Lipids in stool of Bangladeshi infants from birth to two years (C8 reversed-phase positive mode)

This cohort of infants in Dhaka, Bangladesh, was followed from birth to two years. Stool was collected at birth (within the first ten days) and at scheduled visits up to 24 months. Lipids were extracted with isopropanol and measured by C8 reversed-phase LC-MS in positive ion mode. Early samples reflect meconium and a milk diet, and later samples reflect weaning and solid food.

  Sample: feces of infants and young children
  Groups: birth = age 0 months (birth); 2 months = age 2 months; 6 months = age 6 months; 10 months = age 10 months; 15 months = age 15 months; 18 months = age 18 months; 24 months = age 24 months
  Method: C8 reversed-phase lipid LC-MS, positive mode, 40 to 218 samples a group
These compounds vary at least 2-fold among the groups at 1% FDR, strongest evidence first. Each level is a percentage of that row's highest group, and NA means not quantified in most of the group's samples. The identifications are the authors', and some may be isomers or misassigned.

compound,birth,2 months,6 months,10 months,15 months,18 months,24 months
N-Linoleoyl ethanolamine,<1,2,39,80,90,100,63
PC 32:0,100,9,6,3,2,2,2
CE 20:5,21,100,50,21,11,9,4
PC 30:0,100,18,11,4,3,3,2
TG 58:9,100,33,25,9,2,2,<1
PC 34:0,100,34,20,10,7,8,5
TG 56:8,100,31,29,9,4,2,<1
CE 16:1,100,86,42,23,17,13,8
CE 14:0,46,100,56,27,20,13,6
LPE 16:0,8,9,36,56,80,100,67
PC 36:0,100,56,40,25,20,16,8
PC 32:1,100,19,12,5,3,2,2
DG 34:0,42,100,57,38,28,25,19
CE 18:3,12,100,54,33,22,19,11
CE 22:6,42,100,52,31,21,18,9
PC P-38:5 or PC O-38:6,100,3,6,21,25,26,27
TG 56:7,100,47,44,23,9,8,4
TG 56:6,100,40,34,14,8,7,3
TG 46:1,100,98,50,29,20,18,17
Coenzyme Q9,21,9,28,47,81,100,90
CE 20:4,58,100,81,48,30,26,16
PC 34:1,100,49,53,18,13,14,10
TG 48:4,57,100,42,12,7,10,4
DG 32:1,53,100,66,35,27,23,16
TG 56:9,100,11,9,2,2,3,2
LPC 16:0,71,86,100,76,42,38,17
DG 38:5,55,100,98,51,19,22,11
DG 38:4,61,100,60,37,18,21,12
PE 36:0,100,28,22,11,10,10,9
DG 34:1,11,100,51,37,32,32,25
TG 46:2,100,67,51,29,20,20,15
DG 32:0,61,100,70,45,33,33,23
N-Oleoyl ethanolamine,32,100,41,32,29,27,16
LPC 14:0,100,44,63,39,23,18,7
TG 56:1,100,39,10,4,3,7,8
Sitosterol,4,9,34,45,77,100,97
SM 18:1;O2/22:1,100,10,22,19,14,15,8
TG 48:2,100,77,54,33,25,26,22
TG 53:2,100,33,16,11,5,9,5
PC 38:6,94,100,42,17,9,11,8
DG 36:1,20,100,62,40,35,31,30
CE 18:1,40,100,69,52,42,36,27
CE 18:2,24,100,74,60,41,37,26
PC 38:4,100,12,3,2,2,3,2
TG 58:8,100,12,14,6,4,3,4
TG 44:2,100,30,13,5,5,7,8
TG 44:1,100,55,38,19,14,14,14
SM 18:1;O2/16:1,100,6,15,15,10,13,8
CE 18:0,35,100,62,45,36,37,28
TG 48:3,100,91,63,33,22,22,17
CE 22:5,20,100,65,48,40,35,24
SM 18:1;O2/20:0,100,45,59,52,38,39,17
DG 32:2,31,100,74,44,32,28,18
SM 18:1;O2/24:0,100,23,34,31,29,29,16
SM 18:1;O2/22:0,100,35,48,45,38,39,20
LPC 18:0,51,94,100,79,59,56,27
Cholesterol,100,42,65,50,41,34,15
TG 47:2,100,24,22,20,17,16,16
CE 16:0,65,100,74,57,47,48,31
DG 30:0,38,100,69,46,44,36,25
TG 54:7,9,10,57,89,87,100,87
Campesterol,100,83,100,62,45,47,19
TG 51:0,100,18,19,15,13,14,10
LPC 20:1,26,51,99,100,60,49,29
PE 34:0,100,18,18,12,17,20,19
TG 51:1,100,22,18,12,12,13,15
PC 38:2,100,29,27,19,19,22,14
TG 51:2,100,42,32,23,19,24,19
TG 54:1,100,48,30,18,14,21,24
TG 45:1,100,36,33,30,27,27,25
TG 52:1,100,76,47,29,24,29,26
LPE 18:1,99,32,79,100,98,96,53
SM 18:1;O2/24:1,100,35,58,58,47,51,33
TG 49:3,100,31,30,23,17,21,15
TG 50:4,84,100,75,40,31,30,21
Cer 18:1;O2/24:0,100,41,28,25,30,35,20
Coenzyme Q10,48,33,60,63,88,100,87
Cer 18:1;O2/22:0,100,45,33,31,36,40,20
DG 36:0,62,100,78,65,61,52,47
LPC 20:2,66,80,100,76,66,51,23
TG 47:1,100,37,37,31,31,32,28
LPC 18:1,46,63,100,86,51,41,29
LPE 18:0,41,60,100,94,89,92,56
SM 18:1;O2/14:0,92,38,88,83,87,100,75

Several phosphatidylcholines and highly unsaturated triglycerides (TG 58:9, TG 56:8, TG 56:9) are highest at birth. Most cholesteryl esters and diacylglycerols peak at 2 months, when infants are largely milk-fed. N-linoleoyl ethanolamine, LPE 16:0 and coenzyme Q9 instead rise from 6 months and peak at 18 months.